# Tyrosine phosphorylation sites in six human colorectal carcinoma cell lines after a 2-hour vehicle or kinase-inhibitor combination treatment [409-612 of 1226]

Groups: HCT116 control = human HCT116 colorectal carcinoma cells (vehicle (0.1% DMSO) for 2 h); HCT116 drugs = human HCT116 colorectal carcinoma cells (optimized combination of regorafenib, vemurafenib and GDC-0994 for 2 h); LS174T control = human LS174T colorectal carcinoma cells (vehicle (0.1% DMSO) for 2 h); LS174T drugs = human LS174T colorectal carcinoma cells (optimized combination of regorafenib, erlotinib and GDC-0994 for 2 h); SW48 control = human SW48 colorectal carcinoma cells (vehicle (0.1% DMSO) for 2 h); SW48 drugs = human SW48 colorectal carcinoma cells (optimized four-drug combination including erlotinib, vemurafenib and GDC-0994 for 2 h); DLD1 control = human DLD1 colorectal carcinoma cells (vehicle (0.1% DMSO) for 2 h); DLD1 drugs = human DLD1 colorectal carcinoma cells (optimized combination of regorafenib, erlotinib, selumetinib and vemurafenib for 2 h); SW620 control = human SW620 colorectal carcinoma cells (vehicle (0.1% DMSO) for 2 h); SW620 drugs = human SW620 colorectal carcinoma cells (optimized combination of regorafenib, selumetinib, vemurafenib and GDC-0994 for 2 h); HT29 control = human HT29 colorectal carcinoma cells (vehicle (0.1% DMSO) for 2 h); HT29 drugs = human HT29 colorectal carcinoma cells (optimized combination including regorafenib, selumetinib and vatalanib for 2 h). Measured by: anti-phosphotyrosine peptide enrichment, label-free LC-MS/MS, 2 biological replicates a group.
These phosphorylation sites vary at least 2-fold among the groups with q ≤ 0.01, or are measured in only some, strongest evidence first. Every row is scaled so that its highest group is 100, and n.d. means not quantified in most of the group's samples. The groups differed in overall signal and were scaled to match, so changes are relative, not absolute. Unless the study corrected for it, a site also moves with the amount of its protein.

Gene name,Residue,Accession,Description,HCT116 control,HCT116 drugs,LS174T control,LS174T drugs,SW48 control,SW48 drugs,DLD1 control,DLD1 drugs,SW620 control,SW620 drugs,HT29 control,HT29 drugs
PKM,Y390,P14618,Pyruvate kinase PKM,n.d.,n.d.,n.d.,5,82,100,42,51,49,60,43,45
PKP4,Y1172,Q99569,Plakophilin-4,21,19,13,12,100,96,35,37,77,64,46,39
KRT18,Y13,P05783,"Keratin, type I cytoskeletal 18",13,15,97,100,16,6,83,64,31,27,57,75
TXNRD1,Y163,Q16881,"Thioredoxin reductase 1, cytoplasmic",81,100,n.d.,16,41,53,11,n.d.,4,7,9,11
ADAM9,Y769,Q13443,Disintegrin and metalloproteinase domain-containing protein 9,14,17,33,39,13,3,40,40,27,23,37,100
PCYT1A/PCYT1B,Y213,P49585,Choline-phosphate cytidylyltransferase A,n.d.,n.d.,9,10,n.d.,n.d.,23,34,100,91,30,19
LRP6,Y1541,O75581,Low-density lipoprotein receptor-related protein 6,13,4,n.d.,n.d.,21,22,n.d.,n.d.,97,100,54,98
PDIA4,Y273,P13667,Protein disulfide-isomerase A4,27,25,8,11,100,66,7,9,12,18,22,23
RASA1,Y615,P20936,Ras GTPase-activating protein 1,64,55,62,64,76,100,17,20,21,24,32,28
TNS2,Y705,Q63HR2,Tensin-2,8,13,9,13,n.d.,n.d.,3,6,12,10,64,100
SYK,Y296,P43405,Tyrosine-protein kinase SYK,7,11,24,30,21,10,56,41,100,91,53,38
EPHB6,Y651,O15197,Ephrin type-B receptor 6,n.d.,n.d.,5,n.d.,n.d.,7,n.d.,n.d.,100,59,n.d.,n.d.
MARVELD2,Y137,Q8N4S9,MARVEL domain-containing protein 2,26,37,66,84,13,16,57,57,100,90,32,30
PLCG2,Y680,P16885,"1-phosphatidylinositol 4,5-bisphosphate phosphodiesterase gamma-2",78,100,n.d.,5,30,32,14,17,n.d.,4,n.d.,n.d.
SPRED1,Y292,Q7Z699,"Sprouty-related, EVH1 domain-containing protein 1",4,7,39,25,29,35,7,8,29,20,53,100
CCDC88C,Y1272,Q9P219,Protein Daple,49,n.d.,8,10,100,87,16,24,11,16,13,15
DLL4,Y615,Q9NR61,Delta-like protein 4,n.d.,n.d.,25,n.d.,n.d.,n.d.,9,n.d.,100,99,19,14
ASAP2,Y724,O43150,"Arf-GAP with SH3 domain, ANK repeat and PH domain-containing protein 2",20,13,27,31,19,26,12,11,48,37,83,100
H2BC26/H2BC21/H2BC3/…,Y41,Q8N257,Histone H2B type 3-B,93,100,25,24,17,20,15,16,17,20,10,11
PLEKHA5,Y866,Q9HAU0,Pleckstrin homology domain-containing family A member 5,6,4,8,n.d.,n.d.,20,n.d.,n.d.,n.d.,n.d.,n.d.,100
SPTLC1,Y82,O15269,Serine palmitoyltransferase 1,15,11,95,86,18,n.d.,26,27,100,83,88,81
PATJ,Y396,Q8NI35,InaD-like protein,12,10,n.d.,n.d.,27,n.d.,100,100,n.d.,n.d.,n.d.,n.d.
CHN1,Y143,P15882,N-chimaerin,6,n.d.,n.d.,n.d.,45,100,45,26,7,n.d.,n.d.,n.d.
USP20,Y227,Q9Y2K6,Ubiquitin carboxyl-terminal hydrolase 20,72,100,63,53,n.d.,9,32,46,13,26,64,75
KIF23,Y29,Q02241,Kinesin-like protein KIF23,100,n.d.,19,21,51,48,32,35,18,19,46,7
YLPM1,Y1234,P49750,YLP motif-containing protein 1,13,16,30,40,49,38,21,20,74,100,18,18
EPHB3,Y600,P54753,Ephrin type-B receptor 3,n.d.,n.d.,84,73,18,8,3,3,100,62,n.d.,n.d.
IK,Y114,Q13123,Protein Red,36,45,23,25,39,40,26,23,71,100,21,15
LHPP,Y158,Q9H008,Phospholysine phosphohistidine inorganic pyrophosphate phosphatase,74,100,26,14,26,32,16,16,14,31,12,11
MPZL1,Y241,O95297,Myelin protein zero-like protein 1,29,3,36,31,48,82,58,52,100,67,63,79
APP,Y762,P05067,Amyloid-beta precursor protein,n.d.,n.d.,n.d.,n.d.,11,5,20,12,100,n.d.,44,31
PEAK1,Y880,Q9H792,Inactive tyrosine-protein kinase PEAK1,33,37,24,25,18,20,44,39,17,13,100,100
KIRREL1,Y605,Q96J84,Kin of IRRE-like protein 1,20,11,17,21,n.d.,n.d.,20,23,12,18,72,100
PTK2B,Y580,Q14289,Protein-tyrosine kinase 2-beta,n.d.,9,100,86,22,33,61,59,14,8,31,39
PLEKHA7,Y888,Q6IQ23,Pleckstrin homology domain-containing family A member 7,n.d.,n.d.,7,11,49,100,n.d.,90,23,20,18,10
SRP14,Y27,P37108,Signal recognition particle 14 kDa protein,76,66,22,20,13,14,99,100,16,19,70,57
PKP4,Y1143,Q99569,Plakophilin-4,8,6,11,9,68,100,22,17,30,28,14,20
CPNE3,Y392,O75131,Copine-3,100,93,24,24,47,59,24,28,34,39,19,17
DCBLD1,Y578,Q8N8Z6,"Discoidin, CUB and LCCL domain-containing protein 1",90,100,9,8,23,29,49,66,23,21,n.d.,n.d.
FAT1,Y4232,Q14517,Protocadherin Fat 1,13,11,69,n.d.,n.d.,42,100,87,n.d.,n.d.,6,n.d.
PLEKHA5,Y128,Q9HAU0,Pleckstrin homology domain-containing family A member 5,15,7,12,11,49,100,29,25,14,6,39,34
SHB,Y336,Q15464,SH2 domain-containing adapter protein B,34,11,32,24,49,100,61,33,29,9,29,14
CASKIN2,Y253,Q8WXE0,Caskin-2,29,32,34,40,32,29,12,13,65,100,34,30
PEAK1,Y641,Q9H792,Inactive tyrosine-protein kinase PEAK1,14,15,21,27,14,23,48,60,28,39,100,98
KIDINS220,Y1572,Q9ULH0,Kinase D-interacting substrate of 220 kDa,15,17,21,20,18,20,20,29,94,100,20,20
SRCIN1,Y264,Q9C0H9,SRC kinase signaling inhibitor 1,21,12,n.d.,n.d.,59,100,5,7,8,16,18,10
PPID,Y323,Q08752,Peptidyl-prolyl cis-trans isomerase D,100,79,66,62,60,65,36,32,99,85,19,17
ARHGAP21,Y395,Q5T5U3,Rho GTPase-activating protein 21,15,6,16,11,100,84,19,6,9,n.d.,12,8
PXN,Y118,P49023,Paxillin,9,12,24,23,8,9,17,18,27,29,73,100
GJB1,Y243,P08034,Gap junction beta-1 protein,n.d.,n.d.,10,8,n.d.,n.d.,n.d.,n.d.,100,82,13,13
PTPRE,Y696,P23469,Receptor-type tyrosine-protein phosphatase epsilon,n.d.,n.d.,48,37,6,n.d.,n.d.,n.d.,55,100,n.d.,n.d.
ADAM9,Y778,Q13443,Disintegrin and metalloproteinase domain-containing protein 9,n.d.,n.d.,69,72,6,10,45,60,42,41,75,100
NONO,Y265,Q15233,Non-POU domain-containing octamer-binding protein,21,16,10,12,n.d.,n.d.,10,16,57,100,14,9
PSMA6,Y103,P60900,Proteasome subunit alpha type-6,65,51,50,55,96,100,63,77,17,23,15,12
LDLR,Y845,P01130,Low-density lipoprotein receptor,17,15,75,63,38,28,25,16,41,37,79,100
ARHGAP42,S789,A6NI28,Rho GTPase-activating protein 42,n.d.,n.d.,n.d.,n.d.,n.d.,n.d.,4,n.d.,n.d.,5,100,57
PDIA4,Y392,P13667,Protein disulfide-isomerase A4,2,n.d.,n.d.,n.d.,90,100,n.d.,n.d.,n.d.,n.d.,n.d.,n.d.
AFDN,Y295,P55196,Afadin,n.d.,n.d.,38,25,38,100,n.d.,n.d.,23,4,14,8
CTNNB1,Y654,P35222,Catenin beta-1,11,12,79,100,31,27,n.d.,n.d.,99,92,n.d.,n.d.
SLC4A2,Y73,P04920,Anion exchange protein 2,n.d.,n.d.,12,14,11,19,8,10,7,11,59,100
PPP1CA,T320,P62136,Serine/threonine-protein phosphatase PP1-alpha catalytic subunit,22,15,22,23,11,20,10,12,51,52,69,100
RARS1,Y291,P54136,"Arginine--tRNA ligase, cytoplasmic",39,41,12,10,45,100,11,13,7,12,n.d.,15
PDLIM5,Y251,Q96HC4,PDZ and LIM domain protein 5,92,100,19,20,43,31,26,19,15,11,24,48
PKP3,Y210,Q9Y446,Plakophilin-3,7,6,39,n.d.,n.d.,n.d.,n.d.,100,n.d.,n.d.,n.d.,n.d.
PLEKHA5,Y436,Q9HAU0,Pleckstrin homology domain-containing family A member 5,n.d.,n.d.,n.d.,5,n.d.,25,18,17,26,19,23,100
PRKCD,Y630,Q05655,Protein kinase C delta type,100,79,62,59,81,87,26,30,68,89,13,15
PTK2,Y570,Q05397,Focal adhesion kinase 1,59,81,18,19,14,7,36,30,17,15,65,100
PLEKHA6,Y471,Q9Y2H5,Pleckstrin homology domain-containing family A member 6,4,4,54,48,n.d.,n.d.,57,52,100,92,n.d.,89
SASH1,Y609,O94885,SAM and SH3 domain-containing protein 1,n.d.,4,21,20,43,100,15,n.d.,n.d.,n.d.,n.d.,n.d.
EHBP1,Y585,Q8NDI1,EH domain-binding protein 1,10,6,28,29,20,25,38,41,100,67,36,49
H4C1,Y89,P62805,Histone H4,23,29,9,9,53,100,6,4,19,29,19,27
PARD3,Y1127,Q8TEW0,Partitioning defective 3 homolog,26,34,20,17,73,99,83,100,18,19,54,65
MAPK8/MAPK10,Y185,P45983,Mitogen-activated protein kinase 8,93,64,20,15,73,100,60,28,6,26,58,13
FERMT2,Y179,Q96AC1,Fermitin family homolog 2,25,34,11,12,n.d.,n.d.,n.d.,n.d.,100,84,9,8
TJP2,Y1157 and/or S1159,Q9UDY2,Tight junction protein 2,11,n.d.,36,38,31,42,100,84,46,54,67,86
MAPK3,T202,P27361,Mitogen-activated protein kinase 3,29,13,4,n.d.,33,100,6,n.d.,3,n.d.,55,n.d.
TRIM28,Y458,Q13263,Transcription intermediary factor 1-beta,91,87,35,36,38,46,32,33,50,100,23,16
RBM3,Y129,P98179,RNA-binding protein 3,49,58,49,57,17,n.d.,97,100,94,80,7,43
KIF23,Y736,Q02241,Kinesin-like protein KIF23,100,40,5,n.d.,n.d.,n.d.,53,40,19,n.d.,n.d.,n.d.
RFFL,Y34,Q8WZ73,E3 ubiquitin-protein ligase rififylin,100,55,24,24,29,43,21,19,12,21,92,79
PTK2B,Y579,Q14289,Protein-tyrosine kinase 2-beta,n.d.,n.d.,100,82,n.d.,26,22,25,11,9,27,38
ARVCF,Y282,O00192,Splicing regulator ARVCF,14,8,33,38,76,71,10,19,n.d.,n.d.,77,100
RPS2,Y133,P15880,Small ribosomal subunit protein uS5,14,15,35,48,66,94,20,30,30,36,100,84
SFPQ,Y488,P23246,"Splicing factor, proline- and glutamine-rich",36,38,25,32,12,17,27,26,100,86,27,22
SLC4A7,Y44,Q9Y6M7,Sodium bicarbonate cotransporter 3,17,4,17,18,24,35,25,30,58,64,100,92
EPHB4,T595,P54760,Ephrin type-B receptor 4,n.d.,3,63,44,41,100,6,18,25,31,4,n.d.
BCAR1,Y234,P56945,Breast cancer anti-estrogen resistance protein 1,20,26,26,20,23,29,78,90,67,70,81,100
LTV1,S355,Q96GA3,Protein LTV1 homolog,n.d.,100,n.d.,n.d.,30,19,26,30,28,25,5,n.d.
CTNND1,Y221,O60716,Catenin delta-1,6,n.d.,n.d.,n.d.,n.d.,n.d.,32,43,28,29,100,96
DOCK11,Y1223,Q5JSL3,Dedicator of cytokinesis protein 11,n.d.,n.d.,70,81,10,10,n.d.,n.d.,100,62,n.d.,n.d.
DSG2,Y1061,Q14126,Desmoglein-2,21,15,81,100,26,28,29,38,7,16,23,24
SPRY4,Y52,Q9C004,Protein sprouty homolog 4,70,43,18,13,100,61,11,13,25,27,75,72
PTPN11,Y66,Q06124,Tyrosine-protein phosphatase non-receptor type 11,100,89,26,22,60,59,14,15,42,41,50,50
PKP4,Y1115,Q99569,Plakophilin-4,13,11,6,6,75,100,8,18,18,12,26,32
AHNAK,Y1469,Q09666,Neuroblast differentiation-associated protein AHNAK,10,11,51,41,70,35,37,34,22,16,52,100
F11R,Y280,Q9Y624,Junctional adhesion molecule A,9,10,16,18,11,8,86,100,23,23,4,10
NUDT5,Y74,Q9UKK9,ADP-sugar pyrophosphatase,100,89,n.d.,n.d.,n.d.,n.d.,n.d.,n.d.,n.d.,9,n.d.,n.d.
CRKL,Y251,P46109,Crk-like protein,21,13,32,33,23,17,15,17,34,48,100,76
G6PD,Y507,P11413,Glucose-6-phosphate 1-dehydrogenase,30,29,25,28,n.d.,n.d.,37,40,19,16,78,100
EIF2B5,Y583,Q13144,Translation initiation factor eIF2B subunit epsilon,100,94,n.d.,n.d.,9,20,44,47,11,11,58,49
PTK2,Y861,Q05397,Focal adhesion kinase 1,14,23,39,29,12,16,14,20,49,43,62,100
SLC12A2,Y275,P55011,Solute carrier family 12 member 2,6,8,100,86,62,24,97,61,13,11,50,n.d.
DDB1,T657,Q16531,DNA damage-binding protein 1,n.d.,100,n.d.,n.d.,3,n.d.,n.d.,n.d.,n.d.,n.d.,n.d.,n.d.
DSP,S176,P15924,Desmoplakin,n.d.,n.d.,42,100,7,11,15,30,n.d.,n.d.,n.d.,n.d.
FAT1,Y4242,Q14517,Protocadherin Fat 1,11,11,52,50,63,89,93,100,28,32,64,70
NCL,Y351,P19338,Nucleolin,80,100,27,28,26,23,10,11,10,n.d.,14,10
SYNCRIP,Y373,O60506,Heterogeneous nuclear ribonucleoprotein Q,23,19,100,88,26,37,66,50,53,40,38,26
BAIAP2L1,Y163,Q9UHR4,BAR/IMD domain-containing adapter protein 2-like 1,11,14,18,16,17,22,13,13,17,24,85,100
SET/SETSIP,Y146,Q01105,Protein SET,54,69,13,17,71,100,16,21,18,27,29,23
KIAA1671,Y1032,Q9BY89,Uncharacterized protein KIAA1671,100,72,39,37,29,17,25,31,27,23,14,11
SLC44A2,Y9,Q8IWA5,Choline transporter-like protein 2,3,n.d.,14,15,100,42,19,18,n.d.,5,5,13
ARHGAP32,Y1788,A7KAX9,Rho GTPase-activating protein 32,n.d.,n.d.,10,n.d.,17,15,20,23,27,31,63,100
ARHGEF12,Y66,Q9NZN5,Rho guanine nucleotide exchange factor 12,n.d.,n.d.,4,5,n.d.,7,13,8,100,14,n.d.,10
PAG1,Y417,Q9NWQ8,Phosphoprotein associated with glycosphingolipid-enriched microdomains 1,17,14,91,100,32,21,40,47,20,17,14,22
PDLIM2,Y305,Q96JY6,PDZ and LIM domain protein 2,n.d.,n.d.,7,8,89,100,7,n.d.,6,n.d.,n.d.,n.d.
ASAP2,Y293,O43150,"Arf-GAP with SH3 domain, ANK repeat and PH domain-containing protein 2",5,8,16,17,18,18,10,7,18,11,65,100
GAREM1,Y74,Q9H706,GRB2-associated and regulator of MAPK protein 1,23,11,100,79,40,n.d.,n.d.,n.d.,n.d.,n.d.,n.d.,67
SRCIN1,Y462,Q9C0H9,SRC kinase signaling inhibitor 1,28,27,n.d.,n.d.,76,100,10,11,44,28,14,15
ANO1,Y7,Q5XXA6,Anoctamin-1,n.d.,4,12,13,n.d.,n.d.,n.d.,n.d.,36,34,38,100
PTPRA,Y271,P18433,Receptor-type tyrosine-protein phosphatase alpha,42,41,13,13,62,100,14,14,63,61,74,10
HSP90AB4P,Y32,Q58FF6,Putative heat shock protein HSP 90-beta 4,59,100,20,20,6,11,41,32,13,13,8,13
PRPF31,Y205,Q8WWY3,U4/U6 small nuclear ribonucleoprotein Prp31,70,100,22,23,61,57,n.d.,n.d.,n.d.,n.d.,11,n.d.
RPS21,Y53,P63220,Small ribosomal subunit protein eS21,26,22,42,33,12,14,64,38,100,31,89,32
ATP2B1,Y53,P20020,Plasma membrane calcium-transporting ATPase 1,59,60,44,41,32,48,74,100,10,19,38,82
BCAR1,Y410,P56945,Breast cancer anti-estrogen resistance protein 1,17,20,22,22,22,30,30,42,96,100,78,96
LMO7,Y1142,Q8WWI1,LIM domain only protein 7,n.d.,n.d.,50,59,58,40,13,n.d.,100,68,17,17
VPS28,Y21,Q9UK41,Vacuolar protein sorting-associated protein 28 homolog,12,n.d.,19,30,61,100,12,14,13,14,15,n.d.
ACTB/ACTG1,Y169,P60709,"Actin, cytoplasmic 1",78,100,18,20,13,23,17,22,9,6,76,64
TNS3,S850,Q68CZ2,Tensin-3,14,n.d.,30,13,32,17,13,12,84,100,25,14
FES/FER,Y734,P07332,Tyrosine-protein kinase Fes/Fps,100,84,10,9,55,65,n.d.,n.d.,n.d.,n.d.,n.d.,n.d.
TPM1,Y162,P09493,Tropomyosin alpha-1 chain,10,17,75,83,24,23,29,25,100,53,51,37
ARHGAP32,Y2029,A7KAX9,Rho GTPase-activating protein 32,n.d.,n.d.,n.d.,8,n.d.,n.d.,n.d.,36,16,19,n.d.,100
ARAP2,Y473,Q8WZ64,"Arf-GAP with Rho-GAP domain, ANK repeat and PH domain-containing protein 2",26,25,100,91,29,55,46,n.d.,88,95,11,n.d.
SERPINB5,Y166,P36952,Serpin B5,n.d.,n.d.,8,8,83,100,n.d.,n.d.,n.d.,n.d.,n.d.,n.d.
SPTAN1,Y1176,Q13813,"Spectrin alpha chain, non-erythrocytic 1",10,16,n.d.,n.d.,22,23,31,34,98,100,30,25
PSMA6,Y23,P60900,Proteasome subunit alpha type-6,39,35,11,11,75,100,12,13,14,15,21,19
TYK2,Y433,P29597,Non-receptor tyrosine-protein kinase TYK2,n.d.,n.d.,7,71,46,47,76,100,38,44,25,33
FGFR1,Y653,P11362,Fibroblast growth factor receptor 1,24,33,n.d.,n.d.,n.d.,n.d.,15,15,100,68,n.d.,n.d.
PRKCD,Y374,Q05655,Protein kinase C delta type,61,n.d.,13,12,26,18,17,30,83,100,n.d.,n.d.
DCBLD1,Y621,Q8N8Z6,"Discoidin, CUB and LCCL domain-containing protein 1",58,100,n.d.,n.d.,17,25,60,64,25,15,12,15
PRAG1,Y253,Q86YV5,Inactive tyrosine-protein kinase PRAG1,18,25,18,29,26,47,46,63,40,82,49,100
EIF4A1,Y197,P60842,Eukaryotic initiation factor 4A-I,100,92,19,19,17,18,19,23,26,31,38,29
NEDD9,Y177,Q14511,Enhancer of filamentation 1,n.d.,n.d.,35,31,n.d.,n.d.,69,100,9,n.d.,45,66
PLEKHA7,Y665,Q6IQ23,Pleckstrin homology domain-containing family A member 7,3,n.d.,n.d.,n.d.,50,100,16,23,n.d.,n.d.,13,21
TNFRSF21,Y460,O75509,Tumor necrosis factor receptor superfamily member 21,n.d.,n.d.,18,11,n.d.,n.d.,n.d.,n.d.,28,31,100,85
NOLC1,S698,Q14978,Nucleolar and coiled-body phosphoprotein 1,100,91,n.d.,33,20,31,35,47,n.d.,n.d.,6,n.d.
CFAP97,Y292,Q9P2B7,Cilia- and flagella-associated protein 97,92,100,16,18,17,17,21,24,18,16,15,n.d.
BCAR1,Y128,P56945,Breast cancer anti-estrogen resistance protein 1,17,23,37,26,18,23,27,33,68,60,76,100
ADAR,Y989,P55265,Double-stranded RNA-specific adenosine deaminase,100,97,n.d.,6,n.d.,n.d.,19,n.d.,n.d.,n.d.,5,13
AFDN,Y94,P55196,Afadin,n.d.,n.d.,100,97,26,30,17,17,40,41,11,11
PRKG1,Y345,Q13976,cGMP-dependent protein kinase 1,80,100,33,29,30,5,12,13,7,n.d.,n.d.,n.d.
DSP,Y1065,P15924,Desmoplakin,n.d.,n.d.,81,100,11,10,29,28,6,9,n.d.,n.d.
LTA4H,Y233,P09960,Leukotriene A-4 hydrolase,100,74,16,21,33,n.d.,n.d.,18,12,19,12,15
ACTB/ACTG1/POTEKP/…,Y91,P60709,"Actin, cytoplasmic 1",91,100,26,18,44,47,15,19,25,26,23,25
BRIX1,Y127,Q8TDN6,Ribosome biogenesis protein BRX1 homolog,100,81,5,n.d.,n.d.,75,n.d.,16,n.d.,n.d.,19,26
PAICS,Y22,P22234,Bifunctional phosphoribosylaminoimidazole carboxylase/phosphoribosylaminoimidazole succinocarboxamide synthetase,56,52,33,29,22,16,38,29,100,78,49,38
GSTP1,Y8,P09211,Glutathione S-transferase P,46,54,51,54,10,15,32,34,81,100,18,n.d.
APLP2,Y750,Q06481,Amyloid beta precursor like protein 2,7,11,47,43,26,19,43,30,79,91,85,100
C11orf52,Y78,Q96A22,Uncharacterized protein C11orf52,63,28,8,7,n.d.,n.d.,17,20,28,26,92,100
BCAR3,Y341,O75815,Breast cancer anti-estrogen resistance protein 3,13,24,7,n.d.,25,n.d.,27,33,40,32,88,100
ROCK2,Y722,O75116,Rho-associated protein kinase 2,13,14,50,55,28,24,46,30,100,37,41,33
KIAA1217,Y520,Q5T5P2,Sickle tail protein homolog,n.d.,n.d.,9,n.d.,24,38,100,81,31,34,n.d.,53
DCBLD2,Y732,Q96PD2,"Discoidin, CUB and LCCL domain-containing protein 2",49,100,n.d.,n.d.,n.d.,n.d.,n.d.,5,15,17,33,82
NEDD9,Y189,Q14511,Enhancer of filamentation 1,n.d.,n.d.,34,31,n.d.,n.d.,58,100,9,n.d.,45,66
PLXNA1,Y1608,Q9UIW2,Plexin-A1,18,18,23,25,36,22,15,17,48,38,76,100
CNKSR3,Y506,Q6P9H4,Connector enhancer of kinase suppressor of ras 3,41,24,94,100,29,93,51,58,92,89,19,n.d.
PSMC1,Y439,P62191,26S proteasome regulatory subunit 4,77,100,73,63,18,27,25,21,15,14,15,13
PARD3B,Y1007,Q8TEW8,Partitioning defective 3 homolog B,n.d.,n.d.,9,9,82,100,42,45,n.d.,n.d.,n.d.,n.d.
CD2AP,Y361,Q9Y5K6,CD2-associated protein,10,12,48,39,74,71,63,59,44,36,63,100
CDC5L,Y232,Q99459,Cell division cycle 5-like protein,7,n.d.,20,26,51,58,n.d.,28,58,100,21,19
CGN,Y105,Q9P2M7,Cingulin,53,43,17,20,100,76,67,75,19,21,52,51
EEF1A1/EEF1A1P5,Y86,P68104,Elongation factor 1-alpha 1,65,59,54,46,21,26,100,99,20,22,15,21
PLEKHN1,Y580,Q494U1,Pleckstrin homology domain-containing family N member 1,28,34,51,56,22,37,49,57,16,19,100,80
ADGRE5,Y810,P48960,Adhesion G protein-coupled receptor E5,9,10,56,55,14,18,100,80,96,77,12,6
MINK1,Y592,Q8N4C8,Misshapen-like kinase 1,21,16,100,100,34,67,72,60,48,41,16,25
CLASP2,Y1022,O75122,CLIP-associating protein 2,52,68,72,71,46,38,33,25,100,76,23,22
NARS1,Y539,O43776,"Asparagine--tRNA ligase, cytoplasmic",39,33,100,96,24,6,22,n.d.,n.d.,n.d.,n.d.,16
TLN1,Y70,Q9Y490,Talin-1,18,14,58,68,47,60,30,38,33,74,96,100
G6PD,Y503,P11413,Glucose-6-phosphate 1-dehydrogenase,27,26,22,17,13,21,33,37,30,26,97,100
TNS1,Y583,Q9HBL0,Tensin-1,8,9,n.d.,n.d.,11,8,n.d.,n.d.,n.d.,n.d.,77,100
DMRTA2,Y64,Q96SC8,Doublesex- and mab-3-related transcription factor A2,n.d.,n.d.,100,100,8,n.d.,61,6,n.d.,n.d.,n.d.,n.d.
CAVIN1,Y156,Q6NZI2,Caveolae-associated protein 1,100,62,n.d.,n.d.,58,74,10,13,10,15,78,42
PYGB,Y204,P11216,"Glycogen phosphorylase, brain form",95,70,43,52,82,100,17,21,13,20,99,90
GPRC5A,Y300,Q8NFJ5,Retinoic acid-induced protein 3,n.d.,n.d.,19,22,80,100,12,22,n.d.,5,66,61
ADD1,Y550,P35611,Alpha-adducin,30,39,18,18,18,19,35,35,23,6,n.d.,100
TRIP6,Y123,Q15654,Thyroid receptor-interacting protein 6,21,n.d.,6,n.d.,90,100,31,24,n.d.,n.d.,15,30
SOCS4,Y30,Q8WXH5,Suppressor of cytokine signaling 4,33,32,15,10,100,7,n.d.,n.d.,n.d.,6,n.d.,n.d.
EMG1,Y61,Q92979,Ribosomal RNA small subunit methyltransferase NEP1,84,100,32,33,27,23,16,17,30,33,21,24
LYN,Y32,P07948,Tyrosine-protein kinase Lyn,14,19,91,100,68,22,67,75,64,62,7,11
HNRNPLL,Y18,Q8WVV9,Heterogeneous nuclear ribonucleoprotein L-like,n.d.,n.d.,5,n.d.,39,n.d.,42,n.d.,n.d.,100,20,n.d.
SLC7A11,Y15,Q9UPY5,Cystine/glutamate transporter,10,17,89,100,98,16,60,53,14,14,53,78
TUBA1C,Y432,Q9BQE3,Tubulin alpha-1C chain,54,40,36,45,13,7,46,45,43,100,13,28
TJP1,Y967,Q07157,Tight junction protein 1,n.d.,10,17,17,24,20,61,100,n.d.,n.d.,18,12
NUF2,Y37,Q9BZD4,Kinetochore protein Nuf2,100,79,24,5,n.d.,n.d.,n.d.,n.d.,n.d.,n.d.,n.d.,n.d.
EGFR,Y998,P00533,Epidermal growth factor receptor,n.d.,n.d.,18,8,100,89,15,n.d.,n.d.,n.d.,56,82
YWHAZ,Y128,P63104,14-3-3 protein zeta/delta,90,100,13,12,89,43,14,17,33,36,26,43
ZFP36L2/ZFP36L1,Y208,P47974,mRNA decay activator protein ZFP36L2,100,86,90,63,53,47,19,18,30,23,21,15
BCAR1,Y267,P56945,Breast cancer anti-estrogen resistance protein 1,23,19,26,29,24,26,77,84,43,56,86,100
TNK2,Y284,Q07912,Activated CDC42 kinase 1,100,21,n.d.,n.d.,12,9,15,12,38,17,35,34
NKD2,Y247,Q969F2,Protein naked cuticle homolog 2,n.d.,n.d.,n.d.,n.d.,10,n.d.,n.d.,n.d.,89,100,n.d.,n.d.
RAB35,Y5,Q15286,Ras-related protein Rab-35,20,13,n.d.,37,100,81,16,17,n.d.,17,21,n.d.
ANKS1A,Y568,Q92625,Ankyrin repeat and SAM domain-containing protein 1A,23,15,32,22,17,9,8,n.d.,n.d.,n.d.,100,73
PTK2,Y925,Q05397,Focal adhesion kinase 1,71,57,51,36,15,23,40,37,67,64,100,91
PRKCD,Y64,Q05655,Protein kinase C delta type,35,47,36,38,11,15,18,21,26,26,100,75